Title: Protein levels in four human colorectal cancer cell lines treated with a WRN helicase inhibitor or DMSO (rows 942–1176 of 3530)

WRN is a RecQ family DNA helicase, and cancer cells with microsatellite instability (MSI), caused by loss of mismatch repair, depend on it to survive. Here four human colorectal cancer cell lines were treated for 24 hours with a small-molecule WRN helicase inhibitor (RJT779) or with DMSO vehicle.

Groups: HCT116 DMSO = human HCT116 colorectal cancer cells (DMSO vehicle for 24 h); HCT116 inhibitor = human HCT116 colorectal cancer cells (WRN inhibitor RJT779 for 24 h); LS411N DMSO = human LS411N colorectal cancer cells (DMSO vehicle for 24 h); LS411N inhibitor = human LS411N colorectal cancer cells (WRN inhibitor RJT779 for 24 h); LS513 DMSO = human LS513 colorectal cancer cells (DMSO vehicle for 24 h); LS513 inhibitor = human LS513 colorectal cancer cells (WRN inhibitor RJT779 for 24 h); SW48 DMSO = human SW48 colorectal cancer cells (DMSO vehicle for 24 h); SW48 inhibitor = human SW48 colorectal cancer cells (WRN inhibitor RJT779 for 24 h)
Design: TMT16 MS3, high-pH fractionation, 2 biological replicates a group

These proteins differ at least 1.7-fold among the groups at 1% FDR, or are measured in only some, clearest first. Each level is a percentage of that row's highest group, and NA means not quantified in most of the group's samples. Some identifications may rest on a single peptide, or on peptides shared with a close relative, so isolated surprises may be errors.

gene,HCT116 DMSO,HCT116 inhibitor,LS411N DMSO,LS411N inhibitor,LS513 DMSO,LS513 inhibitor,SW48 DMSO,SW48 inhibitor
SLC1A5,44,43,15,20,47,44,100,87
HADH,21,30,66,55,100,78,91,81
RGS22,16,26,NA,10,83,100,25,29
PADI1,NA,NA,9,NA,100,84,NA,NA
ABCB8,27,35,19,22,100,78,63,67
SFXN5,29,22,18,18,100,71,26,24
ACSS2,35,34,21,21,97,100,36,33
PRPS1,75,62,89,100,17,21,51,48
AGPAT4,100,71,12,16,18,12,28,24
MLLT3,19,18,24,24,85,100,26,19
IQCB1,19,33,98,100,46,55,93,98
BTF3L4,96,100,70,49,9,6,84,74
FRYL,72,67,23,25,92,100,52,46
CNDP2,27,27,33,36,100,98,38,34
SUMF1,73,70,23,21,100,95,51,51
MTCL1,33,36,100,98,42,43,22,23
TARS2,27,31,75,72,100,92,63,73
TXN,18,18,35,35,89,100,33,29
ACBD7,21,23,100,74,17,21,53,44
DGKQ,36,38,27,21,90,100,59,62
NME3,45,43,48,49,21,23,95,100
COASY,21,25,88,82,75,72,100,100
DHRS3,60,53,84,100,37,51,13,11
TRADD,89,100,21,16,59,71,36,47
CMPK1,28,33,47,42,96,100,22,23
SUMO1,82,100,92,81,24,21,62,70
CKAP4,59,57,100,95,25,24,78,68
PLGRKT,22,21,44,35,100,92,28,31
PAK6,88,97,87,54,12,17,90,100
TPD52L1,21,22,43,43,60,57,100,77
CENPV,25,26,100,97,31,31,30,29
ADD1,30,34,60,56,100,86,27,22
MTHFD2,92,100,50,56,25,26,41,43
CIB1,19,22,40,40,94,100,37,29
SEMA4B,70,65,88,100,84,74,22,16
TMCO6,16,17,95,100,43,47,24,29
REPIN1,21,17,71,84,100,91,52,45
MTIF3,23,22,34,38,97,100,32,32
ARHGAP32,28,23,47,49,91,100,55,54
SLC22A18,16,14,51,46,90,100,54,45
ZNF408,21,14,23,14,85,100,23,11
KIAA1217,25,26,97,90,96,100,80,80
COQ10B,21,21,14,14,100,99,22,19
UNC119,50,52,39,37,24,30,89,100
GGH,21,26,32,31,100,87,46,41
PXN,100,90,50,48,94,99,28,23
TTC3,33,10,39,69,100,81,63,47
HMGN5,19,31,100,45,7,10,61,87
CTBS,93,63,41,40,91,100,19,18
SEC14L4,100,99,NA,NA,NA,NA,NA,11
ABHD13,30,22,34,33,94,100,46,45
ITGA6,18,19,100,91,50,49,27,29
TAX1BP3,20,23,39,33,84,100,27,27
EPDR1,23,23,NA,NA,100,57,7,NA
MICAL2,16,26,36,36,90,100,18,10
SNX31,18,16,79,66,25,22,100,95
MCMBP,100,90,77,63,22,17,39,37
DPP7,50,59,18,21,64,64,98,100
DUSP23,34,40,31,24,100,96,36,28
MAB21L4,14,NA,28,30,95,100,12,17
AP1G2,30,30,100,91,95,97,34,30
TSPO,22,28,40,45,93,77,91,100
BROX,32,37,39,35,96,100,22,18
ACBD5,24,31,100,88,55,55,39,35
PLAA,25,23,32,47,88,100,22,22
PLBD2,19,26,45,51,35,39,95,100
SLC7A5,65,39,27,54,11,8,100,65
TOR2A,25,28,34,30,100,95,24,19
UPF3A,21,18,81,79,100,94,53,54
CYP4F12,20,24,36,25,100,100,18,25
RPP40,100,97,30,29,67,63,94,97
APIP,34,33,100,77,22,24,30,29
G6PD,67,76,100,100,31,27,51,49
TRAF5,14,11,90,100,57,50,30,28
FBXO4,19,12,84,100,40,47,29,24
GLCE,19,24,47,51,100,100,80,63
SH3BGRL,33,37,48,57,17,17,97,100
ASL,33,33,25,27,100,92,34,33
NAP1L1,77,74,100,90,34,37,36,31
PTRH2,96,100,28,19,44,33,63,61
CK57106705,11,7,32,62,85,100,16,20
NUDT8,22,20,35,34,75,60,82,100
TTC27,100,99,30,28,89,87,81,79
TACC2,26,29,100,97,81,84,27,23
CLMN,46,48,100,98,24,24,27,24
RFX7,30,33,96,100,16,16,43,66
ALG5,23,26,91,77,100,96,30,24
GM2A,43,57,22,18,100,94,76,94
NUP210,38,35,96,100,29,29,33,32
HTT,31,30,98,95,86,86,97,100
ETHE1,16,18,35,29,100,93,33,34
LBR,36,33,24,23,100,89,31,24
AMMECR1,55,50,100,91,43,47,19,22
SLC38A2,100,65,27,28,13,22,16,7
DHRS7,30,33,20,20,70,70,100,94
PLEKHA7,25,25,90,86,97,100,88,85
NBEAL1,51,48,21,24,92,100,19,23
ALG9,52,47,63,62,100,93,25,19
EMC3,33,31,72,59,100,91,31,24
PLA2G15,22,17,34,29,35,37,85,100
DENND1A,51,64,21,25,100,99,65,76
STARD13,21,23,91,100,55,41,23,21
NOTCH2,96,100,37,40,30,26,98,88
BAP18,24,18,100,83,48,53,37,40
DCAF6,81,100,14,23,44,56,48,46
ANKRD10,26,26,25,26,95,100,21,15
SPATS2L,86,100,86,83,18,15,52,49
EVPL,33,40,35,38,100,98,19,20
EPPK1,34,52,25,23,100,96,65,74
ZFYVE9,69,61,18,31,36,32,90,100
HDAC4,28,31,89,91,42,40,98,100
ITGB1,100,94,39,44,77,79,27,26
FIGNL1,99,100,46,48,92,67,21,11
TFE3,19,14,100,72,35,53,64,66
TEX264,25,26,54,65,99,100,55,40
IGF2R,68,67,46,49,96,100,30,27
CA5B,17,19,26,15,30,26,82,100
RIOX1,20,23,81,84,68,66,100,89
BLVRA,65,76,73,73,23,27,100,99
ESF1,100,99,68,74,29,32,52,56
ESCO1,82,92,32,11,38,41,67,100
MYO10,44,35,70,75,100,98,20,26
GPX1,22,20,37,33,23,29,83,100
F8A3,26,24,99,100,77,86,90,89
AHNAK2,14,21,11,12,17,17,74,100
FAM83H,34,42,30,27,100,98,27,26
PCCA,29,28,20,12,100,81,48,52
COPG2,70,71,98,97,100,92,18,20
TMA16,97,100,38,43,62,68,30,26
GANAB,61,56,100,92,62,59,28,25
TRIOBP,94,100,34,29,59,61,35,29
SARDH,91,100,16,14,23,NA,9,16
TRMT10A,80,64,25,22,99,100,32,30
UGGT1,47,46,73,76,100,97,30,28
OTUD5,37,33,100,82,26,28,33,40
ACAA1,24,21,29,32,100,95,79,64
OSTF1,46,46,49,42,100,95,31,28
UBASH3A,74,100,92,75,13,12,23,39
KYAT3,24,28,49,50,89,91,100,96
NAPA,29,30,85,84,100,96,82,79
PDE3B,42,40,88,100,11,20,51,38
MRRF,47,53,41,49,100,96,25,35
PCCB,22,27,23,24,100,100,54,54
GRTP1,35,17,49,79,99,100,21,26
FUT8,18,19,22,38,100,90,19,21
MLH1,21,25,12,16,100,83,9,14
CMAS,30,34,76,84,100,98,22,27
CYBA,21,24,26,36,97,100,21,18
BAG4,100,97,28,31,49,53,77,77
HGD,15,NA,92,100,89,98,25,31
CLYBL,20,22,18,22,97,100,77,77
BCAM,44,52,45,54,14,11,81,100
PTRH1,30,31,28,26,100,92,26,31
OGDH,25,27,56,67,96,100,63,63
RPS6KA1,28,29,52,44,100,94,56,55
TUBA4A,19,19,64,55,100,89,40,43
TRAPPC6A,23,22,92,90,100,98,41,46
THEM4,30,35,25,30,68,72,89,100
AKR1C4,29,29,56,61,95,100,25,11
UAP1,84,90,26,28,35,43,100,97
AGO1,29,33,36,38,30,29,100,93
TMLHE,19,19,42,33,22,26,100,91
DHRSX,15,14,51,100,70,82,50,47
FGGY,25,24,85,100,62,63,39,34
ECH1,23,19,83,100,70,72,61,54
CD97,50,42,30,28,95,100,25,24
ST6GAL1,39,26,100,98,25,26,16,NA
TRIM15,19,18,44,48,100,98,21,21
BAX,17,19,26,31,77,100,61,92
UNC5B,35,45,41,33,14,11,76,100
GK,20,23,81,69,100,99,52,24
PANX1,77,60,29,26,30,32,100,97
CTSB,12,13,29,32,65,65,100,69
HDAC1,81,77,100,97,57,58,31,29
PPP1R12B,19,27,31,14,100,92,26,19
TPBG,100,89,64,57,25,23,83,57
UBE2O,100,95,52,48,30,28,54,48
TRAF3,20,15,28,19,38,44,90,100
ALDH5A1,45,45,49,44,23,26,100,100
HMGCS1,48,53,100,73,97,90,21,13
TRA2A,98,100,28,29,61,64,81,92
IL27RA,66,70,42,34,10,11,100,82
ACLY,97,100,58,55,77,76,32,32
SMG8,100,98,26,26,44,45,61,58
ABCB6,22,25,42,39,24,23,86,100
JPT1,100,95,37,27,28,28,35,42
CLCC1,24,23,94,100,34,42,70,65
MPG,29,30,60,49,73,59,94,100
TNFRSF10B,55,61,17,25,63,70,81,100
MYORG,50,42,28,32,96,100,38,34
LAMP1,18,26,48,50,100,97,55,56
FIS1,20,22,68,58,89,100,57,73
EPB41L1,24,27,50,49,100,97,29,30
TCEAL1,20,23,100,74,47,46,84,85
RO60,100,94,30,38,89,91,73,77
C7orf50,23,22,100,78,66,68,30,33
CTNNA1,74,69,100,93,61,58,31,25
TUBE1,44,47,100,73,13,21,36,32
IGFBP2,100,93,10,15,19,10,33,36
HIP1R,97,100,41,38,68,62,30,32
C1orf198,31,31,82,76,100,95,40,36
EPCAM,43,36,69,66,100,100,34,29
TSPAN15,29,36,96,100,86,100,42,24
MANSC1,25,36,100,95,39,34,12,15
BAIAP2,90,100,32,30,58,60,61,65
SRGAP1,90,100,22,27,55,53,57,57
CDK5,34,37,31,28,68,63,100,88
TAX1BP1,31,30,26,30,98,100,43,46
PSMB5,94,100,88,92,34,31,88,90
GPT2,22,20,100,78,15,17,32,35
TMEM65,87,84,62,59,24,20,88,100
PUS7,53,48,100,84,52,47,27,28
PTPN6,75,74,99,100,77,66,29,32
FASN,96,100,40,38,55,53,29,25
PRKAR1B,22,28,25,30,63,72,100,81
VAMP4,32,30,14,29,73,100,64,60
RALGAPA1,33,36,30,31,30,31,83,100
ME1,83,83,83,100,23,20,42,44
ECPAS,34,32,50,49,100,98,59,54
USP54,64,54,100,75,81,63,58,17
KIF21B,15,23,41,39,98,100,17,17
RCN1,36,31,91,100,23,24,46,40
FKBP7,73,74,30,17,39,37,94,100
ECT2,20,27,72,100,20,16,16,18
SLC43A1,11,18,100,92,17,13,81,93
MPRIP,59,59,31,30,67,72,89,100
SLC12A9,22,24,62,62,100,84,88,86
MTAP,100,97,25,29,29,34,49,58
ZC3H12A,26,26,32,33,95,100,65,70
SGPP1,57,36,15,36,17,17,100,51
LGALS8,31,35,24,17,61,66,100,75
CRLS1,25,27,99,100,45,40,39,51
CDH1,42,29,87,100,81,87,32,23
DHRS1,18,21,52,57,93,100,50,45
TRIO,84,84,29,31,98,100,69,71